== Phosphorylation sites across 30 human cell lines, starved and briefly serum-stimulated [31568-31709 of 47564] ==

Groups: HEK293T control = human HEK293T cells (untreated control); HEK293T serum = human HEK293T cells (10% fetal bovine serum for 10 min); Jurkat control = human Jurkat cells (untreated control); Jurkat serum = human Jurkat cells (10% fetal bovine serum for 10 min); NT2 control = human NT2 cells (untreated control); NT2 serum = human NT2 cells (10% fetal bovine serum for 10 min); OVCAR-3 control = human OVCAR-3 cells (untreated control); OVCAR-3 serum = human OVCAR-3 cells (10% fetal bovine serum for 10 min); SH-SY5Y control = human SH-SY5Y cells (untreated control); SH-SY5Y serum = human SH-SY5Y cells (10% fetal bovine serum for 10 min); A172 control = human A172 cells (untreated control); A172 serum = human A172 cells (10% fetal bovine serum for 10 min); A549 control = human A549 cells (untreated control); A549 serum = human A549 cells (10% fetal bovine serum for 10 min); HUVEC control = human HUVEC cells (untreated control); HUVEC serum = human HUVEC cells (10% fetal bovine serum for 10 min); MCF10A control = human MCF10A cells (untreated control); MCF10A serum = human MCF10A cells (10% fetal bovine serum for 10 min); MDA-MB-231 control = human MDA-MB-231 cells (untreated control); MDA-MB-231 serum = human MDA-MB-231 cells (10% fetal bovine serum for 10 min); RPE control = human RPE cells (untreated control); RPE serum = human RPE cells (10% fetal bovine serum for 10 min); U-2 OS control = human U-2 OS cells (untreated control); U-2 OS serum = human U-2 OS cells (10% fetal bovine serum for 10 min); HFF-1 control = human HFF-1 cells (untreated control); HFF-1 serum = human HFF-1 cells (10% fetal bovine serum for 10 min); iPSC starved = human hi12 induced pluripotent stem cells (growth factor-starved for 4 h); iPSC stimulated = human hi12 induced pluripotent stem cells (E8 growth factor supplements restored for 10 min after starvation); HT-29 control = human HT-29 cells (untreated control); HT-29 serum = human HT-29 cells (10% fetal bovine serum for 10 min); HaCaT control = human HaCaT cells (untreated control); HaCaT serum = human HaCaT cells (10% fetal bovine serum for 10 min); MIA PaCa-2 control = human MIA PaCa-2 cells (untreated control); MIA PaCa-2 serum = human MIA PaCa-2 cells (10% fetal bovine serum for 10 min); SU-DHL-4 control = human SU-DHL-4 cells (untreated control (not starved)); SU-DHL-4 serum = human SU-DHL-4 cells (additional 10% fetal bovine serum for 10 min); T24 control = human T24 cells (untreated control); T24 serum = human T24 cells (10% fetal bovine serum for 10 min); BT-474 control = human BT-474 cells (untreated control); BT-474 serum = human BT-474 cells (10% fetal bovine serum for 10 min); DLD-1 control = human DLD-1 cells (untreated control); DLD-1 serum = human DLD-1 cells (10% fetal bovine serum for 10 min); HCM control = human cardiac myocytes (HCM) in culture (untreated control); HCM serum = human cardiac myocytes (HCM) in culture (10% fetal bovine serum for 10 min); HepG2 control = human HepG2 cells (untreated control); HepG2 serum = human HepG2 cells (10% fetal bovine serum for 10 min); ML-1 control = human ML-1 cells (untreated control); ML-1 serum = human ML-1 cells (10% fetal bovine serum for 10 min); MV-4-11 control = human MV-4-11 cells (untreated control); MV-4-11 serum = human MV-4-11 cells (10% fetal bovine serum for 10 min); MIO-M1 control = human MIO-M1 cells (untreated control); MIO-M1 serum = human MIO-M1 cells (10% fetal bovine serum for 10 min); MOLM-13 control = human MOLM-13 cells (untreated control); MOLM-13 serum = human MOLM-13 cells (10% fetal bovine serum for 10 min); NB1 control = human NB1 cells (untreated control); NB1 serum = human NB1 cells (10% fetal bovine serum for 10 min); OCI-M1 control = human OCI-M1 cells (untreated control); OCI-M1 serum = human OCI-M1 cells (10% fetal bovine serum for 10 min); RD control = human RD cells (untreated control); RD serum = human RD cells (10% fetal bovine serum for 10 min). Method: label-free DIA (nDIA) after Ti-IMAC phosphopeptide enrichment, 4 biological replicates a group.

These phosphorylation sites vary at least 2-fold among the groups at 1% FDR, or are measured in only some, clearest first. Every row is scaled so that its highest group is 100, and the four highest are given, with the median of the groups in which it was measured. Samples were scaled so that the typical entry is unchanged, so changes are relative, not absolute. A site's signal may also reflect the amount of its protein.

symbol	residue	protein_id	protein_name	levels
HYCC2	Y459	Q8IXS8	Hyccin 2	MIA PaCa-2 control (100), BT-474 control (63), A172 serum (35), A172 control (32), median of 14 (20)
PRKAG2	S113	Q9UGJ0	5'-AMP-activated protein kinase subunit gamma-2	HEK293T serum (100), HEK293T control (86), MOLM-13 control (79), MV-4-11 serum (78), median of 16 (43)
ULK4	T382	Q96C45	Serine/threonine-protein kinase ULK4	MV-4-11 control (100), OCI-M1 control (94), OCI-M1 serum (83), MV-4-11 serum (68), median of 6 (68)
WDR48	S611	Q8TAF3	WD repeat-containing protein 48	NT2 serum (100), HEK293T serum (99), HEK293T control (92), RD serum (90), median of 46 (35)
NCKAP1L	S2	P55160	Nck-associated protein 1-like	SU-DHL-4 serum (100), SU-DHL-4 control (93), MOLM-13 control (15), MOLM-13 serum (12), median of 6 (12)
IQSEC2	S720	Q5JU85	IQ motif and SEC7 domain-containing protein 2	ML-1 serum (100), ML-1 control (53), MIO-M1 serum (26), OCI-M1 control (9), median of 8 (5)
KIF21B	Y515	O75037	Kinesin-like protein KIF21B	iPSC starved (100), Jurkat serum (69), MOLM-13 control (57), NT2 control (42), median of 18 (9)
SYMPK	S1171	Q92797	Symplekin	SU-DHL-4 control (100), A549 control (92), SU-DHL-4 serum (92), A549 serum (91), median of 60 (58)
HDLBP	T149	Q00341	Vigilin	HCM control (100), HCM serum (76), ML-1 serum (41), ML-1 control (30), median of 6 (30)
TRPM7	S552	Q96QT4	Transient receptor potential cation channel subfamily M member 7	HCM serum (100), MV-4-11 control (67), MV-4-11 serum (57), MOLM-13 serum (40), median of 16 (15)
LAT2	Y58	Q9GZY6	Linker for activation of T-cells family member 2	MV-4-11 control (100), MV-4-11 serum (84), OCI-M1 control (4), OCI-M1 serum (2)
ALPL	S394	P05186	Alkaline phosphatase, tissue-nonspecific isozyme	iPSC starved (100), iPSC stimulated (93), HCM control (80), HCM serum (35), median of 8 (15)
EHBP1	S747	Q8NDI1	EH domain-binding protein 1	MDA-MB-231 control (100), MCF10A serum (93), A549 control (91), MIO-M1 serum (82), median of 14 (58)
SMC5	T1096	Q8IY18	Structural maintenance of chromosomes protein 5	DLD-1 serum (100), BT-474 serum (89), BT-474 control (58), A172 serum (58), median of 18 (22)
NIPBL	T406	Q6KC79	Nipped-B-like protein	MV-4-11 serum (100), HT-29 serum (96), MV-4-11 control (74), SU-DHL-4 serum (19), median of 6 (19)
MPRIP	T672	Q6WCQ1	Myosin phosphatase Rho-interacting protein	MIO-M1 serum (100), MIO-M1 control (<1)
PDXDC1	S387	Q6P996	Pyridoxal-dependent decarboxylase domain-containing protein 1	HepG2 control (100), OCI-M1 serum (56), OCI-M1 control (38), DLD-1 serum (28), median of 10 (7)
FAM135A	S868	Q9P2D6	Protein FAM135A	MCF10A control (100), MCF10A serum (25), iPSC stimulated (6), DLD-1 serum (2), median of 6 (2)
FXR2	S506	P51116	RNA-binding protein FXR2	A172 serum (100), MIO-M1 serum (90), MDA-MB-231 serum (89), MCF10A serum (88), median of 24 (35)
PCBP1	Y183	Q15365	Poly(rC)-binding protein 1	SU-DHL-4 control (100), RPE control (98), HepG2 control (77), OVCAR-3 control (77), median of 30 (42)
ARHGAP42	S756	A6NI28	Rho GTPase-activating protein 42	RD control (100), RD serum (81), A172 control (66), ML-1 control (61), median of 6 (61)
MAP1A	S2056	P78559	Microtubule-associated protein 1A	ML-1 control (100), ML-1 serum (<1)
AHNAK2	S2991	Q8IVF2	Protein AHNAK2	A172 serum (100), A172 control (82), MDA-MB-231 serum (3), MDA-MB-231 control (2)
TLK2	S115	Q86UE8	Serine/threonine-protein kinase tousled-like 2	SH-SY5Y serum (100), U-2 OS serum (91), U-2 OS control (82), HEK293T serum (69), median of 16 (14)
HSPE1	Y76	P61604	10 kDa heat shock protein, mitochondrial	Jurkat control (100), Jurkat serum (97), BT-474 serum (86), BT-474 control (82), median of 8 (61)
TCF3	S134	P15923	Transcription factor E2-alpha	SU-DHL-4 serum (100), MV-4-11 serum (67), iPSC stimulated (67), SU-DHL-4 control (60), median of 20 (27)
PLEKHH1	S638	Q9ULM0	Pleckstrin homology domain-containing family H member 1	iPSC starved (100), iPSC stimulated (99), U-2 OS control (18), U-2 OS serum (16), median of 6 (16)
TNS2	S972	Q63HR2	Tensin-2	ML-1 control (100), MIO-M1 serum (42), ML-1 serum (39), HCM control (34), median of 12 (23)
ARHGAP31	S954	Q2M1Z3	Rho GTPase-activating protein 31	HUVEC serum (100), U-2 OS serum (81), HUVEC control (76), U-2 OS control (62), median of 20 (28)
DYNC1H1	Y1172	Q14204	Cytoplasmic dynein 1 heavy chain 1	RD control (100), NB1 control (74), HUVEC control (57), HUVEC serum (47), median of 28 (21)
TLK2	S26	Q86UE8	Serine/threonine-protein kinase tousled-like 2	SH-SY5Y serum (100), SH-SY5Y control (30), U-2 OS control (20), T24 control (19), median of 12 (7)
CACTIN	S110	Q8WUQ7	Splicing factor Cactin	SU-DHL-4 control (100), HUVEC serum (14), HUVEC control (5), SU-DHL-4 serum (3), median of 6 (3)
CDKL5	Y482	O76039	Cyclin-dependent kinase-like 5	NB1 serum (100), NT2 serum (96), NT2 control (59), MIA PaCa-2 control (24), median of 14 (15)
JARID2	S314	Q92833	Protein Jumonji	iPSC stimulated (100), iPSC starved (87), OCI-M1 serum (58), OCI-M1 control (54), median of 18 (14)
AHCTF1	S1150	Q8WYP5	Protein ELYS	BT-474 serum (100), BT-474 control (77), T24 control (54), A172 serum (52), median of 16 (40)
ATN1	Y194	P54259	Atrophin-1	NB1 control (100), RPE serum (61), NB1 serum (46), OCI-M1 control (32), median of 26 (12)
ZNF160	S218	Q9HCG1	Zinc finger protein 160	MV-4-11 serum (100), BT-474 control (96), BT-474 serum (93), MV-4-11 control (89), median of 10 (41)
NCCRP1	S33	Q6ZVX7	F-box only protein 50	MCF10A control (100), MCF10A serum (62), OVCAR-3 control (8), OVCAR-3 serum (4)
BICRA	S1534	Q9NZM4	BRD4-interacting chromatin-remodeling complex-associated protein	MV-4-11 control (100), MV-4-11 serum (85), NB1 control (81), NB1 serum (72), median of 12 (54)
OSBPL10	S26	Q9BXB5	Oxysterol-binding protein-related protein 10	OVCAR-3 serum (100), OVCAR-3 control (89), U-2 OS serum (58), U-2 OS control (44), median of 10 (31)
EGR1	S26	P18146	Early growth response protein 1	U-2 OS control (100), U-2 OS serum (66), MCF10A serum (51), NB1 control (49), median of 14 (18)
PTGDR2	S338	Q9Y5Y4	Prostaglandin D2 receptor 2	HepG2 control (100), HepG2 serum (30), OCI-M1 serum (5), OCI-M1 control (4), median of 6 (4)
STAG2	S1064	Q8N3U4	Cohesin subunit SA-2	A549 control (100), A549 serum (66), HEK293T serum (50), MOLM-13 control (48), median of 28 (25)
RBPMS	S117	Q93062	RNA-binding protein with multiple splicing	NT2 serum (100), OVCAR-3 serum (86), OVCAR-3 control (63), NT2 control (1)
OPTN	S7	Q96CV9	Optineurin	T24 control (100), HCM control (69), T24 serum (13), MCF10A control (6), median of 6 (6)
TBKBP1	S388	A7MCY6	TANK-binding kinase 1-binding protein 1	OCI-M1 serum (100), OCI-M1 control (95), NT2 control (42), NT2 serum (32), median of 14 (17)
LIMA1	S431	Q9UHB6	LIM domain and actin-binding protein 1	HFF-1 control (100), HFF-1 serum (89), HCM serum (55), MIO-M1 serum (48), median of 12 (34)
PAK6	S347	Q9NQU5	Serine/threonine-protein kinase PAK 6	BT-474 control (100), BT-474 serum (87), DLD-1 control (72), OVCAR-3 control (69), median of 14 (22)
RBM15	T568	Q96T37	RNA-binding protein 15	HT-29 control (100), HT-29 serum (99), SU-DHL-4 control (96), HepG2 control (88), median of 60 (53)
MBOAT2	S483	Q6ZWT7	Membrane-bound glycerophospholipid O-acyltransferase 2	U-2 OS serum (100), SH-SY5Y serum (75), NB1 serum (60), T24 serum (57), median of 14 (16)
CRACR2A	T518	Q9BSW2	EF-hand calcium-binding domain-containing protein 4B	OCI-M1 control (100), SU-DHL-4 serum (95), OCI-M1 serum (79), SU-DHL-4 control (77), median of 16 (29)
NCCRP1	S37	Q6ZVX7	F-box only protein 50	MCF10A control (100), MCF10A serum (62), OVCAR-3 control (8), OVCAR-3 serum (5)
ZNF787	S132	Q6DD87	Zinc finger protein 787	OCI-M1 control (100), MOLM-13 serum (65), MV-4-11 control (58), MOLM-13 control (51), median of 18 (28)
PLEKHA3	S211	Q9HB20	Pleckstrin homology domain-containing family A member 3	HCM serum (100), ML-1 serum (79), MIO-M1 serum (74), HCM control (73), median of 36 (13)
PCM1	S2023	Q15154	Pericentriolar material 1 protein	Jurkat control (100), SH-SY5Y control (69), SH-SY5Y serum (43), T24 serum (40), median of 14 (12)
CIC	S2306	Q96RK0	Protein capicua homolog	U-2 OS serum (100), OVCAR-3 serum (96), NT2 serum (51), A549 control (21), median of 10 (16)
ZYX	Y20	Q15942	Zyxin	OVCAR-3 serum (100), OVCAR-3 control (67), Jurkat control (11), OCI-M1 control (9), median of 6 (9)
RSPH3	T243	Q86UC2	Radial spoke head protein 3 homolog	HEK293T control (100), HEK293T serum (97), OVCAR-3 control (45), Jurkat control (34), median of 12 (28)
TRAFD1	T552	O14545	TRAF-type zinc finger domain-containing protein 1	HaCaT serum (100), HaCaT control (84), OVCAR-3 serum (44), iPSC stimulated (32), median of 16 (21)
PRRT4	S665	C9JH25	Proline-rich transmembrane protein 4	SH-SY5Y serum (100), SH-SY5Y control (85), HEK293T serum (4), HEK293T control (4)
SOX9	S30	P48436	Transcription factor SOX-9	DLD-1 serum (100), DLD-1 control (<1)
PEAK1	S856	Q9H792	Inactive tyrosine-protein kinase PEAK1	HFF-1 control (100), A172 serum (83), HT-29 control (67), HT-29 serum (36), median of 10 (6)
TCF20	S1570	Q9UGU0	Transcription factor 20	SH-SY5Y control (100), HEK293T serum (57), U-2 OS control (53), HEK293T control (51), median of 18 (19)
IRF5	S446	Q13568	Interferon regulatory factor 5	DLD-1 control (100), DLD-1 serum (95), MCF10A control (3), MCF10A serum (2)
MYH9	S39	P35579	Myosin-9	RPE control (100), HUVEC control (100), HUVEC serum (64), RPE serum (58), median of 20 (20)
TACC1	S72	O75410	Transforming acidic coiled-coil-containing protein 1	MV-4-11 serum (100), DLD-1 serum (57), MV-4-11 control (55), MCF10A serum (45), median of 14 (16)
UBAP2L	S467	Q14157	Ubiquitin-associated protein 2-like	HUVEC serum (100), A172 control (97), HUVEC control (95), A172 serum (95), median of 60 (50)
UTP20	S2548	O75691	Small subunit processome component 20 homolog	MOLM-13 serum (100), MOLM-13 control (65), Jurkat serum (11), Jurkat control (8), median of 6 (8)
MRGBP	S195	Q9NV56	MRG/MORF4L-binding protein	HT-29 serum (100), HT-29 control (98), NT2 control (88), HaCaT control (84), median of 60 (51)
PSTPIP1	S298	O43586	Proline-serine-threonine phosphatase-interacting protein 1	NB1 serum (100), NB1 control (91), MV-4-11 serum (42), MV-4-11 control (33), median of 8 (13)
AAAS	S33	Q9NRG9	Aladin	MIA PaCa-2 control (100), OCI-M1 control (93), iPSC stimulated (88), U-2 OS serum (68), median of 18 (37)
RAB10	S188	P61026	Ras-related protein Rab-10	A549 serum (100), A549 control (92), HCM serum (52), MCF10A serum (46), median of 60 (21)
PRKDC	S2117	P78527	DNA-dependent protein kinase catalytic subunit	SU-DHL-4 serum (100), MOLM-13 serum (61), SU-DHL-4 control (55), MOLM-13 control (39), median of 8 (14)
SPTAN1	S1322	Q13813	Spectrin alpha chain, non-erythrocytic 1	HCM control (100), HCM serum (48), HepG2 control (35), HepG2 serum (30), median of 12 (8)
TMT1A	S69	Q9H8H3	Thiol S-methyltransferase TMT1A	HepG2 control (100), HepG2 serum (91), SU-DHL-4 serum (14), SU-DHL-4 control (13), median of 10 (12)
RPS6KB1	Y413	P23443	Ribosomal protein S6 kinase beta-1	MIA PaCa-2 control (100), MCF10A serum (74), MCF10A control (69), U-2 OS serum (56), median of 12 (23)
GARS1	S273	P41250	Glycine--tRNA ligase	HCM control (100), MIO-M1 control (52), RD control (44), RD serum (17), median of 18 (9)
RBM7	S173	Q9Y580	RNA-binding protein 7	MOLM-13 control (100), MOLM-13 serum (90), NB1 serum (9), NB1 control (<1)
SERBP1	T352	Q8NC51	SERPINE1 mRNA-binding protein 1	RD serum (100), RD control (<1)
REST	S117	Q13127	RE1-silencing transcription factor	iPSC stimulated (100), BT-474 control (62), iPSC starved (62), U-2 OS control (34), median of 16 (18)
RBM27	T781	Q9P2N5	RNA-binding protein 27	OCI-M1 control (100), iPSC stimulated (92), OCI-M1 serum (87), iPSC starved (79), median of 24 (37)
CAMSAP3	T458	Q9P1Y5	Calmodulin-regulated spectrin-associated protein 3	BT-474 serum (100), MCF10A serum (36), HepG2 serum (26), MCF10A control (24), median of 16 (11)
KIAA1614	Y1027	Q5VZ46	Uncharacterized protein KIAA1614	HCM serum (100), RPE serum (60), HCM control (42), A172 serum (31), median of 14 (16)
CENPF	S796	P49454	Centromere protein F	MDA-MB-231 serum (100), DLD-1 control (63), MDA-MB-231 control (56), HaCaT serum (54), median of 18 (25)
DLG1	S104	Q12959	Disks large homolog 1	iPSC stimulated (100), iPSC starved (<1)
EVI2B	S242	P34910	Protein EVI2B	MOLM-13 serum (100), MOLM-13 control (60), MV-4-11 control (49), MV-4-11 serum (39), median of 10 (20)
CAST	S287	P20810	Calpastatin	MCF10A serum (100), A549 control (56), A549 serum (55), OVCAR-3 serum (30), median of 24 (11)
MRTFA	T417	Q969V6	Myocardin-related transcription factor A	MCF10A serum (100), HaCaT serum (81), HaCaT control (65), HFF-1 serum (65), median of 22 (18)
SPTLC1	Y82	O15269	Serine palmitoyltransferase 1	MOLM-13 control (100), MV-4-11 control (52), MOLM-13 serum (51), MV-4-11 serum (27), median of 8 (16)
TACC2	S201	O95359	Transforming acidic coiled-coil-containing protein 2	DLD-1 control (100), OVCAR-3 serum (74), DLD-1 serum (72), OVCAR-3 control (64), median of 10 (30)
TICRR	S1080	Q7Z2Z1	Treslin	HEK293T control (100), HEK293T serum (54), A549 control (17), A549 serum (<1)
ABL1	S809	P00519	Tyrosine-protein kinase ABL1	BT-474 serum (100), BT-474 control (87), NT2 control (70), HEK293T serum (51), median of 40 (21)
SNTB1	S358	Q13884	Beta-1-syntrophin	MOLM-13 serum (100), MOLM-13 control (76), HepG2 serum (24), HepG2 control (23), median of 8 (7)
NAV3	T734	Q8IVL0	Neuron navigator 3	MOLM-13 serum (100), MOLM-13 control (91), HaCaT control (1), HaCaT serum (<1)
STARD13	S154	Q9Y3M8	StAR-related lipid transfer protein 13	HFF-1 serum (100), MDA-MB-231 serum (45), HFF-1 control (43), HaCaT serum (32), median of 12 (17)
CLINT1	T308	Q14677	Clathrin interactor 1	BT-474 serum (100), BT-474 control (92), HUVEC control (90), HCM serum (85), median of 60 (39)
PRDX2	S180	P32119	Peroxiredoxin-2	NB1 control (100), NB1 serum (84), SU-DHL-4 serum (58), MV-4-11 serum (23), median of 10 (4)
ARHGAP44	S793	Q17R89	Rho GTPase-activating protein 44	MV-4-11 serum (100), MV-4-11 control (78), NT2 serum (19), NT2 control (17), median of 8 (14)
DCTPP1	S2	Q9H773	dCTP pyrophosphatase 1	SU-DHL-4 control (100), SU-DHL-4 serum (74), RD serum (57), HEK293T control (33), median of 20 (13)
TMTC1	S304	Q8IUR5	Protein O-mannosyl-transferase TMTC1	OVCAR-3 control (100), OVCAR-3 serum (89), RD control (13), RD serum (12), median of 10 (6)
BRD4	S1201	O60885	Bromodomain-containing protein 4	Jurkat control (100), Jurkat serum (91), HEK293T control (44), HEK293T serum (37), median of 18 (11)
GSK3A	S77	P49840	Glycogen synthase kinase-3 alpha	MCF10A serum (100), MCF10A control (96), A172 control (72), A172 serum (61), median of 8 (43)
MED13	S826	Q9UHV7	Mediator of RNA polymerase II transcription subunit 13	HaCaT serum (100), RD serum (18), HaCaT control (7), RD control (<1)
HNRNPM	T14	P52272	Heterogeneous nuclear ribonucleoprotein M	T24 serum (100), T24 control (91), MOLM-13 serum (7), MOLM-13 control (6)
FLII	S64	Q13045	Protein flightless-1 homolog	HaCaT control (100), HaCaT serum (68), iPSC starved (32), RPE control (31), median of 12 (19)
ZNF33A	S267	Q06730	Zinc finger protein 33A	MV-4-11 serum (100), MOLM-13 control (95), MV-4-11 control (73), iPSC stimulated (60), median of 38 (21)
DPYSL2	S428	Q16555	Dihydropyrimidinase-related protein 2	SU-DHL-4 serum (100), SU-DHL-4 control (34), HepG2 serum (3), HepG2 control (1)
FEN1	S187	P39748	Flap endonuclease 1	MOLM-13 control (100), MOLM-13 serum (80), OCI-M1 control (36), OCI-M1 serum (35), median of 10 (17)
SH3RF2	S508	Q8TEC5	E3 ubiquitin-protein ligase SH3RF2	ML-1 control (100), ML-1 serum (66), MCF10A control (1), MCF10A serum (<1)
FAM47C	S323	Q5HY64	Putative protein FAM47C	iPSC stimulated (100), U-2 OS control (58), U-2 OS serum (21), iPSC starved (<1)
MKS1	S504	Q9NXB0	Tectonic-like complex member MKS1	HCM control (100), HFF-1 serum (87), HFF-1 control (84), HCM serum (69), median of 8 (26)
SOS1	T1257	Q07889	Son of sevenless homolog 1	SH-SY5Y control (100), OCI-M1 serum (19), NB1 serum (16), OCI-M1 control (8), median of 12 (3)
KANK2	S83	Q63ZY3	KN motif and ankyrin repeat domain-containing protein 2	DLD-1 control (100), DLD-1 serum (64), NB1 control (33), NB1 serum (<1)
EPB41L3	S495	Q9Y2J2	Band 4.1-like protein 3	U-2 OS control (100), HUVEC control (82), NB1 control (63), NB1 serum (62), median of 8 (51)
SENP6	S362	Q9GZR1	Sentrin-specific protease 6	MOLM-13 control (100), MOLM-13 serum (86), MV-4-11 serum (19), U-2 OS serum (17), median of 8 (4)
DMXL2	S2640	Q8TDJ6	DmX-like protein 2	NB1 serum (100), NB1 control (56), T24 serum (1), T24 control (<1)
USP20	S103	Q9Y2K6	Ubiquitin carboxyl-terminal hydrolase 20	Jurkat control (100), Jurkat serum (71), MOLM-13 control (13), OCI-M1 serum (10), median of 8 (8)
KRT4	S219	P19013	Keratin, type II cytoskeletal 4	HaCaT serum (100), HaCaT control (84), OVCAR-3 serum (6), OVCAR-3 control (6)
SELENON	S30	Q9NZV5	Selenoprotein N	HUVEC serum (100), HUVEC control (95), NT2 control (21), NT2 serum (21), median of 8 (16)
BRF1	S226	Q92994	Transcription factor IIIB 90 kDa subunit	MOLM-13 control (100), MOLM-13 serum (68), MV-4-11 serum (16), HepG2 serum (12), median of 8 (9)
SPEG	S2634	Q15772	Striated muscle preferentially expressed protein kinase	Jurkat control (100), Jurkat serum (78), SH-SY5Y serum (4), SH-SY5Y control (2)
CHD5	S229	Q8TDI0	Chromodomain-helicase-DNA-binding protein 5	MIA PaCa-2 control (100), MIA PaCa-2 serum (84), U-2 OS control (4), U-2 OS serum (3)
CD44	S704	P16070	CD44 antigen	A172 control (100), HCM control (30), HCM serum (29), A172 serum (24), median of 8 (22)
HDAC9	S422	Q9UKV0	Histone deacetylase 9	MOLM-13 serum (100), MIO-M1 serum (83), MOLM-13 control (79), SU-DHL-4 control (42), median of 8 (34)
SRRM2	S1188	Q9UQ35	Serine/arginine repetitive matrix protein 2	DLD-1 serum (100), MIA PaCa-2 serum (94), HepG2 control (86), SU-DHL-4 control (86), median of 60 (54)
PTPN12	S468	Q05209	Tyrosine-protein phosphatase non-receptor type 12	HT-29 serum (100), HT-29 control (90), HaCaT control (70), HaCaT serum (42), median of 14 (34)
FLNC	S2042	Q14315	Filamin-C	HFF-1 control (100), HFF-1 serum (79), MIO-M1 control (32), RPE control (25), median of 12 (13)
GPR155	S841	Q7Z3F1	Lysosomal cholesterol signaling protein	Jurkat serum (100), Jurkat control (48), MCF10A control (15), MCF10A serum (10), median of 6 (10)
PHLDB1	S419	Q86UU1	Pleckstrin homology-like domain family B member 1	A172 control (100), HFF-1 control (83), HT-29 control (58), NT2 serum (31), median of 12 (18)
NIN	S1538	Q8N4C6	Ninein	HUVEC serum (100), HUVEC control (93), RPE control (72), MDA-MB-231 serum (66), median of 38 (18)
PDZRN3	S732	Q9UPQ7	E3 ubiquitin-protein ligase PDZRN3	HCM control (100), HCM serum (63), HFF-1 control (24), MIO-M1 control (15), median of 6 (15)
RTN4	T450	Q9NQC3	Reticulon-4	iPSC stimulated (100), NT2 serum (56), iPSC starved (54), Jurkat serum (43), median of 12 (28)
CHUK	S351	O15111	Inhibitor of nuclear factor kappa-B kinase subunit alpha	OCI-M1 serum (100), OCI-M1 control (83), MOLM-13 serum (18), MOLM-13 control (15), median of 6 (15)
TJP1	S337	Q07157	Tight junction protein 1	DLD-1 control (100), HaCaT serum (94), MCF10A control (83), MCF10A serum (80), median of 28 (29)
CDR2	S415	Q01850	Cerebellar degeneration-related protein 2	iPSC stimulated (100), T24 serum (64), A172 serum (64), ML-1 control (60), median of 10 (28)
ITCH	S10	Q96J02	E3 ubiquitin-protein ligase Itchy homolog	BT-474 control (100), BT-474 serum (91), Jurkat control (46), Jurkat serum (44), median of 10 (19)
SLC1A4	S527	P43007	Neutral amino acid transporter A	BT-474 control (100), BT-474 serum (77), HaCaT control (47), HT-29 control (29), median of 8 (10)
BCL9	S873	O00512	B-cell CLL/lymphoma 9 protein	SH-SY5Y control (100), NB1 control (91), OVCAR-3 serum (48), SH-SY5Y serum (38), median of 14 (17)
GRID2IP	S580	A4D2P6	Delphilin	HEK293T control (100), NT2 control (77), HEK293T serum (70), NT2 serum (58), median of 8 (17)
INO80C	S55	Q6PI98	INO80 complex subunit C	HCM control (100), HT-29 control (80), NT2 control (71), HUVEC control (66), median of 30 (24)
ARHGAP4	S901	P98171	Rho GTPase-activating protein 4	MV-4-11 serum (100), MV-4-11 control (81), OCI-M1 control (42), OCI-M1 serum (39), median of 10 (13)
ARHGEF17	S376	Q96PE2	Rho guanine nucleotide exchange factor 17	HFF-1 serum (100), HFF-1 control (61), HCM serum (29), MIO-M1 serum (28), median of 12 (16)